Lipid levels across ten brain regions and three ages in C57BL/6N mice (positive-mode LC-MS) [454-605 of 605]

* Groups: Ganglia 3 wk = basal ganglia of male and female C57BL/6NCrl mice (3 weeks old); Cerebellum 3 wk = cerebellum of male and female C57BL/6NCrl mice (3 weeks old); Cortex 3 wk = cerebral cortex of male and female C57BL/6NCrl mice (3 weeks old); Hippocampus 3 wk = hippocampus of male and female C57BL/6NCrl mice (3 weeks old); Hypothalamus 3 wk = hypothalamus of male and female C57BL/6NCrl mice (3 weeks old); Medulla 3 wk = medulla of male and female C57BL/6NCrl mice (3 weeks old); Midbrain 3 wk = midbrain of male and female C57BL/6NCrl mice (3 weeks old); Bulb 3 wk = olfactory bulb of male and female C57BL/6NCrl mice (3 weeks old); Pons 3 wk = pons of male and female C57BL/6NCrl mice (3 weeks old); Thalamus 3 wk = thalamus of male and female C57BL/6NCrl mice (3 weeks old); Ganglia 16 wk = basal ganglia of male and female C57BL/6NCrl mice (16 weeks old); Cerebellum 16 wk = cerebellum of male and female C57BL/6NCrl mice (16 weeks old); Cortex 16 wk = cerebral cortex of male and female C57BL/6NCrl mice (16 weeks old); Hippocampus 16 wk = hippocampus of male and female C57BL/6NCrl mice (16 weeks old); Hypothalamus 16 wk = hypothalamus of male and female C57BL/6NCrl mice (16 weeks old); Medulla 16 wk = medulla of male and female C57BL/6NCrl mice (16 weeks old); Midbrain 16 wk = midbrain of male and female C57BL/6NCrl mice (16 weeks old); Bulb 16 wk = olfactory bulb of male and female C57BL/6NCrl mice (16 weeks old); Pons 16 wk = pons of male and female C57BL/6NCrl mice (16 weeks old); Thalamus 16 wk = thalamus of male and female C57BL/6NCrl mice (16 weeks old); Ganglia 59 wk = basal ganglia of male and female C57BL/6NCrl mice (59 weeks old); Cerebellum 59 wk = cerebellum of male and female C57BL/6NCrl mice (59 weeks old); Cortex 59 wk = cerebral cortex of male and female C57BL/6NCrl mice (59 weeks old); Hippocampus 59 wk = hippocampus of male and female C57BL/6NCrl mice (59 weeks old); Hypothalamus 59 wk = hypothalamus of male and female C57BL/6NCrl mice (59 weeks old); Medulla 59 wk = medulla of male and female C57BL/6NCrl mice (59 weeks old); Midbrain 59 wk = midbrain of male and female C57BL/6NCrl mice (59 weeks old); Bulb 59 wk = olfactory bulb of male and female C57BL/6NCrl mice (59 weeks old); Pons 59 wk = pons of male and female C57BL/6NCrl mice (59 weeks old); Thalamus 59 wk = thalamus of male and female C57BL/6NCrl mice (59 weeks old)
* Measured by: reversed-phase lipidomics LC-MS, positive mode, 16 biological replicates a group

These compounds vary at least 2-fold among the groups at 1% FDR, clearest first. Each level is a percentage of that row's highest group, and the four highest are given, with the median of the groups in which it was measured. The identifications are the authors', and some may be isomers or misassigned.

LPC 22:5: Bulb 3 wk (100), Cortex 3 wk (45), Hippocampus 3 wk (42), Hypothalamus 3 wk (39), median of 30 (18); PE O-38:6 or PE P-38:5: Hypothalamus 16 wk (100), Hypothalamus 59 wk (92), Hippocampus 16 wk (84), Hippocampus 59 wk (82), median of 30 (53); PE 16:0_20:3: Pons 3 wk (100), Medulla 3 wk (89), Thalamus 3 wk (61), Pons 16 wk (57), median of 30 (37); PE 18:1_18:2: Pons 3 wk (100), Medulla 3 wk (89), Pons 16 wk (66), Medulla 59 wk (64), median of 30 (39); TG 18:1_18:2_18:3: Bulb 59 wk (100), Bulb 16 wk (51), Cerebellum 59 wk (42), Medulla 59 wk (38), median of 30 (21); TG 48:6: Cortex 59 wk (100), Cerebellum 16 wk (95), Cortex 3 wk (93), Cerebellum 59 wk (92), median of 30 (56); PC 46:10: Cerebellum 3 wk (100), Bulb 3 wk (97), Bulb 16 wk (80), Bulb 59 wk (76), median of 30 (39); TG 16:0_18:1_22:3: Hypothalamus 59 wk (100), Hypothalamus 16 wk (90), Hypothalamus 3 wk (86), Bulb 3 wk (80), median of 30 (41); PE 37:1: Midbrain 59 wk (100), Thalamus 16 wk (97), Ganglia 16 wk (96), Midbrain 16 wk (94), median of 30 (69); PC 42:5: Medulla 59 wk (100), Pons 59 wk (93), Thalamus 59 wk (82), Medulla 3 wk (70), median of 30 (48); TG 16:0_16:0_20:4: Cortex 16 wk (100), Cortex 59 wk (95), Bulb 16 wk (87), Cortex 3 wk (84), median of 30 (48); PC O-32:0: Ganglia 3 wk (100), Hippocampus 3 wk (93), Cortex 3 wk (87), Ganglia 16 wk (87), median of 30 (56).
TG 18:0_18:1_18:2: Hypothalamus 59 wk (100), Medulla 59 wk (89), Medulla 3 wk (86), Pons 3 wk (83), median of 30 (50); BMP 22:6_22:6: Cerebellum 59 wk (100), Midbrain 59 wk (76), Cerebellum 16 wk (70), Cortex 59 wk (69), median of 30 (40); PC 36:2: Hippocampus 3 wk (100), Bulb 3 wk (100), Ganglia 3 wk (97), Bulb 16 wk (96), median of 30 (71); TG 17:0_18:1_18:2: Bulb 59 wk (100), Bulb 16 wk (53), Cortex 59 wk (37), Cortex 16 wk (35), median of 30 (15); TG 16:0_18:0_20:4: Ganglia 3 wk (100), Cortex 16 wk (98), Cortex 3 wk (97), Cortex 59 wk (92), median of 30 (58); PC O-38:6 or PC P-38:5: Bulb 3 wk (100), Hippocampus 3 wk (76), Ganglia 3 wk (73), Hypothalamus 3 wk (70), median of 30 (32); LPC O-16:1: Medulla 59 wk (100), Pons 3 wk (99), Pons 16 wk (86), Medulla 3 wk (82), median of 30 (41); PC 58:10: Ganglia 16 wk (100), Bulb 16 wk (80), Bulb 59 wk (80), Cortex 16 wk (79), median of 30 (50); TG 56:4: Hypothalamus 59 wk (100), Hypothalamus 16 wk (66), Hippocampus 59 wk (49), Hypothalamus 3 wk (46), median of 30 (23); PE P-20:0_20:4 or PE O-20:1_20:4: Thalamus 16 wk (100), Pons 3 wk (91), Pons 16 wk (89), Thalamus 59 wk (85), median of 30 (60); PS 40:7: Cortex 3 wk (100), Cortex 16 wk (93), Bulb 16 wk (92), Bulb 59 wk (92), median of 30 (53); SM 38:0;O3: Bulb 59 wk (100), Midbrain 59 wk (98), Cerebellum 59 wk (96), Cortex 59 wk (89), median of 30 (67).
CAR 20:4: Ganglia 3 wk (100), Cortex 16 wk (81), Hippocampus 3 wk (80), Ganglia 16 wk (77), median of 30 (38); LPC 21:0: Hypothalamus 59 wk (100), Ganglia 59 wk (57), Ganglia 16 wk (41), Bulb 59 wk (38), median of 30 (18); DG 18:0_18:2: Pons 16 wk (100), Medulla 59 wk (92), Pons 3 wk (91), Pons 59 wk (88), median of 30 (50); LPC 16:1: Bulb 3 wk (100), Bulb 59 wk (93), Pons 59 wk (87), Thalamus 59 wk (86), median of 30 (58); PC O-38:4 or PC P-38:3: Hypothalamus 3 wk (100), Pons 3 wk (96), Thalamus 3 wk (89), Medulla 3 wk (84), median of 30 (59); CAR 22:6: Cerebellum 16 wk (100), Midbrain 3 wk (100), Cerebellum 59 wk (89), Medulla 3 wk (88), median of 30 (59); LPC 20:3/0:0: Cerebellum 59 wk (100), Cerebellum 3 wk (97), Cerebellum 16 wk (91), Pons 3 wk (89), median of 30 (53); DG 16:0_22:6: Cerebellum 59 wk (100), Medulla 59 wk (94), Cerebellum 16 wk (94), Pons 3 wk (86), median of 30 (59); PC 18:1_20:3: Pons 3 wk (100), Medulla 3 wk (79), Thalamus 3 wk (71), Hypothalamus 3 wk (53), median of 30 (43); TG 16:0_18:2_20:4: Bulb 16 wk (100), Hypothalamus 59 wk (99), Hypothalamus 16 wk (97), Bulb 3 wk (95), median of 30 (56); PI 38:4: Cerebellum 3 wk (100), Cerebellum 16 wk (90), Bulb 16 wk (89), Bulb 59 wk (88), median of 30 (64); PC 16:0_22:5: Bulb 3 wk (100), Cortex 3 wk (94), Bulb 16 wk (86), Hippocampus 3 wk (82), median of 30 (50).
PC P-34:2 or PC O-34:3: Bulb 16 wk (100), Pons 3 wk (96), Bulb 3 wk (91), Bulb 59 wk (88), median of 30 (49); SM 32:1;O2: Medulla 59 wk (100), Medulla 3 wk (89), Pons 3 wk (87), Pons 16 wk (77), median of 30 (53); PC 38:5: Hippocampus 3 wk (100), Hypothalamus 3 wk (94), Cortex 3 wk (94), Bulb 3 wk (92), median of 30 (59); CAR 10:1: Bulb 16 wk (100), Hippocampus 16 wk (96), Cortex 59 wk (92), Ganglia 3 wk (88), median of 30 (55); PC 15:0_20:4: Cortex 3 wk (100), Cerebellum 3 wk (85), Ganglia 3 wk (82), Cortex 16 wk (80), median of 30 (53); LPC 20:4: Hippocampus 59 wk (100), Hippocampus 3 wk (93), Hippocampus 16 wk (83), Bulb 3 wk (78), median of 30 (51); PE 36:5: Cortex 3 wk (100), Bulb 16 wk (97), Bulb 59 wk (90), Cerebellum 16 wk (74), median of 30 (55); PC 52:4: Cortex 16 wk (100), Ganglia 16 wk (92), Cortex 59 wk (87), Hippocampus 16 wk (85), median of 30 (57); PC 35:2: Pons 59 wk (100), Medulla 59 wk (99), Thalamus 59 wk (92), Midbrain 59 wk (75), median of 30 (56); Sphingosine: Thalamus 59 wk (100), Midbrain 59 wk (83), Hippocampus 59 wk (78), Thalamus 16 wk (78), median of 30 (63); PC 16:0_22:4: Bulb 3 wk (100), Hypothalamus 16 wk (94), Hypothalamus 3 wk (94), Bulb 59 wk (94), median of 30 (69); SM 33:1;O2: Cerebellum 59 wk (100), Bulb 3 wk (87), Medulla 59 wk (83), Cerebellum 16 wk (82), median of 30 (51).
TG 16:0_18:1_22:5: Hypothalamus 59 wk (100), Hypothalamus 16 wk (74), Hippocampus 59 wk (60), Hypothalamus 3 wk (58), median of 30 (42); PC 17:0_22:6: Cerebellum 59 wk (100), Cerebellum 16 wk (94), Medulla 59 wk (90), Midbrain 16 wk (88), median of 30 (53); PC 18:0_20:4: Hippocampus 16 wk (100), Hippocampus 3 wk (97), Ganglia 3 wk (96), Hippocampus 59 wk (95), median of 30 (62); PC 18:1_22:6: Cerebellum 16 wk (100), Cerebellum 59 wk (86), Cerebellum 3 wk (78), Bulb 16 wk (76), median of 30 (45); DG 16:0_16:0: Midbrain 59 wk (100), Thalamus 59 wk (89), Hypothalamus 59 wk (86), Hypothalamus 16 wk (81), median of 30 (66); PC 37:6: Cerebellum 3 wk (100), Cerebellum 59 wk (89), Medulla 3 wk (80), Cerebellum 16 wk (77), median of 30 (51); Sphinganine: Thalamus 3 wk (100), Medulla 3 wk (90), Midbrain 3 wk (90), Pons 3 wk (88), median of 30 (53); PC 20:4_22:6: Bulb 3 wk (100), Bulb 16 wk (84), Bulb 59 wk (76), Cerebellum 59 wk (74), median of 30 (55); TG 14:0_16:0_18:0: Bulb 16 wk (100), Cortex 16 wk (93), Cortex 59 wk (86), Cortex 3 wk (85), median of 30 (48); TG 56:3: Hypothalamus 16 wk (100), Ganglia 3 wk (76), Hypothalamus 3 wk (75), Medulla 3 wk (64), median of 30 (42); PC 39:7: Cerebellum 59 wk (100), Cerebellum 3 wk (88), Cerebellum 16 wk (78), Medulla 3 wk (73), median of 30 (57); PC 34:3: Bulb 3 wk (100), Cortex 3 wk (96), Cerebellum 3 wk (93), Thalamus 3 wk (76), median of 30 (57).
PE O-42:9 or PE P-42:8: Hypothalamus 16 wk (100), Hypothalamus 59 wk (92), Hippocampus 59 wk (91), Midbrain 59 wk (88), median of 30 (66); PC 18:0_22:5: Ganglia 3 wk (100), Cortex 3 wk (99), Thalamus 3 wk (97), Cerebellum 3 wk (97), median of 30 (59); LPC 22:4: Hypothalamus 59 wk (100), Medulla 59 wk (99), Pons 59 wk (96), Thalamus 59 wk (88), median of 30 (51); PC 34:0: Thalamus 16 wk (100), Pons 16 wk (100), Thalamus 59 wk (97), Pons 3 wk (94), median of 30 (68); TG 18:0_18:1_20:4: Hypothalamus 59 wk (100), Hypothalamus 16 wk (86), Hypothalamus 3 wk (76), Cerebellum 16 wk (73), median of 30 (54); PE 38:7: Bulb 59 wk (100), Bulb 16 wk (78), Cortex 59 wk (72), Bulb 3 wk (71), median of 30 (48); PE P-36:3 or PE O-36:4: Hypothalamus 16 wk (100), Pons 3 wk (93), Cerebellum 16 wk (90), Hypothalamus 59 wk (85), median of 30 (51); PC 18:0_20:3: Thalamus 3 wk (100), Hypothalamus 3 wk (96), Hypothalamus 16 wk (84), Hypothalamus 59 wk (81), median of 30 (64); TG 16:0_22:4_22:6: Bulb 3 wk (100), Bulb 16 wk (97), Hypothalamus 59 wk (90), Bulb 59 wk (88), median of 30 (54); PE P-18:1_20:3 or PE O-18:2_20:3: Ganglia 3 wk (100), Hypothalamus 3 wk (99), Hippocampus 3 wk (97), Hypothalamus 16 wk (95), median of 30 (76); PC 52:6: Ganglia 3 wk (100), Cortex 3 wk (97), Hippocampus 3 wk (95), Cerebellum 16 wk (91), median of 30 (64); SM 18:1;O2/18:0: Hypothalamus 16 wk (100), Hypothalamus 59 wk (94), Hippocampus 16 wk (88), Cortex 59 wk (87), median of 30 (63).
PC 42:9: Cerebellum 3 wk (100), Cerebellum 16 wk (96), Bulb 3 wk (95), Pons 3 wk (93), median of 30 (59); PC O-38:5 or PC P-38:4: Ganglia 3 wk (100), Hypothalamus 3 wk (95), Thalamus 3 wk (88), Pons 3 wk (87), median of 30 (59); PC 37:4: Cortex 3 wk (100), Cerebellum 3 wk (98), Ganglia 3 wk (84), Hippocampus 3 wk (82), median of 30 (58); PC 20:2_20:4: Cortex 3 wk (100), Ganglia 3 wk (98), Bulb 3 wk (89), Hippocampus 3 wk (86), median of 30 (57); PC 86:13: Hippocampus 16 wk (100), Cortex 16 wk (97), Hypothalamus 16 wk (94), Cortex 59 wk (94), median of 30 (59); TG 18:1_18:1_22:6: Hypothalamus 59 wk (100), Cerebellum 16 wk (95), Hypothalamus 16 wk (87), Cerebellum 59 wk (75), median of 30 (57); PC P-38:4 or PC O-38:5: Ganglia 16 wk (100), Thalamus 16 wk (92), Pons 16 wk (91), Thalamus 59 wk (83), median of 30 (68); SM 34:1;O3: Bulb 3 wk (100), Pons 3 wk (90), Cerebellum 3 wk (89), Medulla 59 wk (88), median of 30 (73); TG 16:0_16:0_18:2: Pons 16 wk (100), Medulla 59 wk (87), Pons 3 wk (82), Medulla 16 wk (69), median of 30 (29); DG 34:1: Midbrain 16 wk (100), Midbrain 59 wk (100), Thalamus 59 wk (96), Hypothalamus 16 wk (96), median of 30 (69); PC 40:7: Midbrain 59 wk (100), Bulb 59 wk (82), Thalamus 59 wk (81), Cerebellum 59 wk (80), median of 30 (59); PC 16:0_24:4: Ganglia 3 wk (100), Cortex 3 wk (92), Hippocampus 3 wk (90), Hypothalamus 3 wk (83), median of 30 (66).
TG 16:0_18:0_22:6: Cerebellum 16 wk (100), Pons 3 wk (87), Midbrain 3 wk (85), Ganglia 3 wk (84), median of 30 (72); TG 14:0_16:0_22:6: Cerebellum 16 wk (100), Bulb 3 wk (98), Cerebellum 3 wk (92), Cerebellum 59 wk (88), median of 30 (57); TG 16:0_18:1_18:1: Hypothalamus 59 wk (100), Hypothalamus 16 wk (80), Medulla 3 wk (74), Medulla 59 wk (74), median of 30 (53); BMP 18:1_22:6: Bulb 59 wk (100), Cerebellum 59 wk (91), Cerebellum 16 wk (82), Bulb 16 wk (81), median of 30 (54); PI 34:0: Cerebellum 16 wk (100), Bulb 16 wk (100), Cerebellum 59 wk (100), Bulb 59 wk (98), median of 30 (73); TG 18:1_18:2_22:6: Bulb 3 wk (100), Ganglia 3 wk (97), Hypothalamus 3 wk (94), Midbrain 3 wk (93), median of 30 (71); PE 40:6: Midbrain 16 wk (100), Cerebellum 59 wk (95), Midbrain 59 wk (95), Cerebellum 16 wk (93), median of 30 (70); TG 16:0_18:2_22:6: Cortex 3 wk (100), Bulb 3 wk (99), Cortex 16 wk (99), Cortex 59 wk (98), median of 30 (71); TG 50:0: Cortex 16 wk (100), Cortex 3 wk (97), Cortex 59 wk (93), Hippocampus 3 wk (90), median of 30 (56); TG 16:0_20:4_22:6: Cortex 16 wk (100), Cortex 3 wk (95), Ganglia 3 wk (94), Cortex 59 wk (93), median of 30 (69); TG 18:1_20:4_22:6: Cerebellum 16 wk (100), Bulb 16 wk (90), Ganglia 16 wk (87), Hippocampus 16 wk (87), median of 30 (73); PS 38:5: Cerebellum 3 wk (100), Bulb 16 wk (98), Thalamus 3 wk (98), Pons 3 wk (96), median of 30 (72).
TG 18:1_18:1_18:2: Bulb 59 wk (100), Hypothalamus 59 wk (77), Cerebellum 59 wk (67), Hypothalamus 16 wk (64), median of 30 (40); PC 18:0_22:4: Hypothalamus 16 wk (100), Ganglia 16 wk (96), Hypothalamus 59 wk (90), Bulb 59 wk (86), median of 30 (61); PC 17:0_20:4: Ganglia 3 wk (100), Hippocampus 16 wk (100), Cortex 3 wk (96), Hippocampus 59 wk (94), median of 30 (70); TG 44:2: Bulb 3 wk (100), Bulb 16 wk (16), Cortex 3 wk (16), Cerebellum 3 wk (16), median of 30 (9); PC 16:0_22:6: Cerebellum 16 wk (100), Cerebellum 59 wk (99), Bulb 16 wk (93), Midbrain 16 wk (86), median of 30 (70); TG 16:0_18:1_20:4: Hypothalamus 59 wk (100), Hypothalamus 16 wk (96), Hypothalamus 3 wk (89), Cortex 16 wk (85), median of 30 (67); PC O-40:7 or PC P-40:6: Ganglia 3 wk (100), Hippocampus 3 wk (94), Pons 3 wk (86), Thalamus 3 wk (86), median of 30 (67); PE 42:10: Cerebellum 16 wk (100), Cerebellum 3 wk (98), Cortex 16 wk (95), Cortex 3 wk (91), median of 30 (77); PC O-55:6 or PC P-55:5: Cerebellum 16 wk (100), Midbrain 16 wk (99), Cerebellum 59 wk (98), Pons 16 wk (90), median of 30 (72); PC 38:4: Bulb 3 wk (100), Bulb 16 wk (99), Bulb 59 wk (96), Cortex 16 wk (77), median of 30 (67); PE P-18:1_22:5 or PE O-18:2_22:5: Hypothalamus 3 wk (100), Hippocampus 16 wk (66), Cerebellum 16 wk (66), Cortex 16 wk (64), median of 30 (50); LPC 18:2: Cerebellum 3 wk (100), Pons 3 wk (96), Medulla 3 wk (94), Cerebellum 59 wk (85), median of 30 (65).
PE 36:4: Cortex 59 wk (100), Thalamus 59 wk (100), Bulb 59 wk (99), Medulla 59 wk (99), median of 30 (70); SHexCer d36:2: Pons 3 wk (100), Medulla 3 wk (100), Thalamus 3 wk (94), Midbrain 3 wk (94), median of 30 (26); PE 16:1_20:4: Bulb 59 wk (100), Bulb 16 wk (97), Midbrain 3 wk (95), Hypothalamus 3 wk (94), median of 30 (77); PC 16:0_16:1: Bulb 59 wk (100), Bulb 3 wk (92), Bulb 16 wk (92), Pons 3 wk (89), median of 30 (64); PS 44:8: Cerebellum 16 wk (100), Cerebellum 59 wk (100), Hypothalamus 3 wk (9), Midbrain 3 wk (4), median of 30 (1); TG 42:1: Bulb 3 wk (100), Hypothalamus 3 wk (24), Cortex 3 wk (22), Cerebellum 16 wk (22), median of 30 (13); PC 16:0_16:0: Cortex 59 wk (100), Cortex 3 wk (98), Cortex 16 wk (98), Bulb 16 wk (92), median of 30 (77); TG 38:0: Hippocampus 16 wk (100), Midbrain 16 wk (95), Cerebellum 16 wk (85), Cortex 16 wk (81), median of 30 (51); PE O-39:5 or PE P-39:4: Ganglia 16 wk (100), Bulb 3 wk (70), Bulb 16 wk (65), Ganglia 59 wk (62), median of 30 (33); TG 16:0_18:2_20:5: Cerebellum 16 wk (100), Hypothalamus 59 wk (99), Cerebellum 59 wk (89), Bulb 3 wk (86), median of 30 (64); PC 36:1: Bulb 3 wk (100), Hippocampus 3 wk (98), Bulb 16 wk (93), Cortex 3 wk (92), median of 30 (70); CAR 15:2: Bulb 3 wk (100), Cortex 3 wk (94), Hippocampus 3 wk (88), Cerebellum 3 wk (85), median of 30 (53).
TG 56:8: Bulb 59 wk (100), Cerebellum 59 wk (79), Bulb 16 wk (41), Cerebellum 3 wk (41), median of 30 (21); CAR 10:0: Bulb 3 wk (100), Cerebellum 3 wk (84), Hippocampus 3 wk (72), Thalamus 59 wk (62), median of 30 (14); CAR 8:1: Bulb 3 wk (100), Hippocampus 3 wk (67), Cortex 3 wk (58), Hypothalamus 3 wk (57), median of 30 (28); TG 16:0_18:1_18:2: Bulb 59 wk (100), Medulla 59 wk (72), Bulb 16 wk (71), Cerebellum 59 wk (70), median of 30 (44); TG O-56:13: Cortex 59 wk (100), Cortex 16 wk (92), Cortex 3 wk (82), Ganglia 3 wk (78), median of 30 (66); TG 48:3: Bulb 3 wk (100), Bulb 59 wk (74), Thalamus 59 wk (46), Bulb 16 wk (45), median of 30 (23); PE 40:7: Cortex 59 wk (100), Thalamus 59 wk (79), Cortex 16 wk (79), Midbrain 59 wk (78), median of 30 (63); TG 14:0_16:0_18:1: Hypothalamus 59 wk (100), Bulb 16 wk (84), Bulb 59 wk (82), Hypothalamus 16 wk (81), median of 30 (55); TG 17:1_18:1_18:2: Bulb 59 wk (100), Bulb 16 wk (63), Hippocampus 3 wk (62), Hypothalamus 3 wk (61), median of 30 (39); TG 18:0_20:4_20:4: Hypothalamus 3 wk (100), Hypothalamus 59 wk (96), Midbrain 3 wk (82), Hypothalamus 16 wk (78), median of 30 (61); PC 36:0: Bulb 3 wk (100), Hippocampus 3 wk (97), Cerebellum 16 wk (94), Cortex 3 wk (92), median of 30 (72); TG 51:3: Bulb 59 wk (100), Bulb 16 wk (96), Cortex 16 wk (80), Bulb 3 wk (69), median of 30 (49).
PC 40:8: Bulb 3 wk (100), Cerebellum 3 wk (45), Bulb 16 wk (42), Hypothalamus 59 wk (40), median of 30 (16); LPC O-24:0: Pons 3 wk (100), Thalamus 3 wk (95), Medulla 3 wk (69), Midbrain 3 wk (59), median of 30 (41); TG 16:0_16:1_18:1: Hypothalamus 59 wk (100), Bulb 16 wk (92), Bulb 59 wk (89), Medulla 59 wk (85), median of 30 (55); TG 36:0: Midbrain 16 wk (100), Hippocampus 16 wk (86), Thalamus 59 wk (86), Midbrain 3 wk (84), median of 30 (60); TG 44:1: Bulb 3 wk (100), Thalamus 59 wk (65), Thalamus 16 wk (64), Hypothalamus 16 wk (57), median of 30 (46); TG 15:0_18:2_18:2: Bulb 59 wk (100), Cortex 16 wk (70), Bulb 16 wk (64), Bulb 3 wk (61), median of 30 (23); TG 8:0_12:0_12:0: Midbrain 16 wk (100), Hippocampus 16 wk (87), Ganglia 16 wk (87), Cerebellum 16 wk (85), median of 30 (59); TG 56:5: Bulb 59 wk (100), Midbrain 59 wk (94), Cortex 3 wk (88), Midbrain 16 wk (81), median of 30 (49); TG 46:2: Bulb 3 wk (100), Thalamus 59 wk (56), Pons 3 wk (52), Bulb 16 wk (51), median of 30 (35); TG 17:1_18:2_18:2: Bulb 59 wk (100), Hypothalamus 16 wk (74), Hypothalamus 59 wk (53), Cortex 16 wk (51), median of 30 (24); TG 14:0_16:0_18:2: Bulb 3 wk (100), Bulb 59 wk (94), Bulb 16 wk (86), Medulla 59 wk (76), median of 30 (53); PC 37:5: Ganglia 3 wk (100), Bulb 59 wk (99), Hippocampus 16 wk (98), Ganglia 16 wk (88), median of 30 (68).
TG 44:0: Bulb 3 wk (100), Bulb 16 wk (91), Bulb 59 wk (79), Hypothalamus 16 wk (78), median of 30 (67); TG 15:0_16:1_18:2: Thalamus 16 wk (100), Thalamus 59 wk (72), Cortex 3 wk (66), Cortex 16 wk (65), median of 30 (42); PC 36:4: Bulb 59 wk (100), Bulb 16 wk (96), Cerebellum 59 wk (94), Bulb 3 wk (81), median of 30 (61); TG 46:1: Bulb 3 wk (100), Bulb 16 wk (80), Thalamus 59 wk (71), Thalamus 16 wk (68), median of 30 (52); TG 56:9: Cerebellum 16 wk (100), Bulb 3 wk (77), Cerebellum 59 wk (73), Ganglia 3 wk (70), median of 30 (55); TG 42:0: Bulb 3 wk (100), Bulb 16 wk (86), Midbrain 3 wk (83), Midbrain 16 wk (82), median of 30 (72); TG 47:0: Cortex 16 wk (100), Bulb 16 wk (98), Bulb 3 wk (87), Thalamus 59 wk (84), median of 30 (70); TG 16:0_17:1_18:1: Bulb 16 wk (100), Thalamus 59 wk (96), Thalamus 16 wk (91), Cerebellum 59 wk (85), median of 30 (65).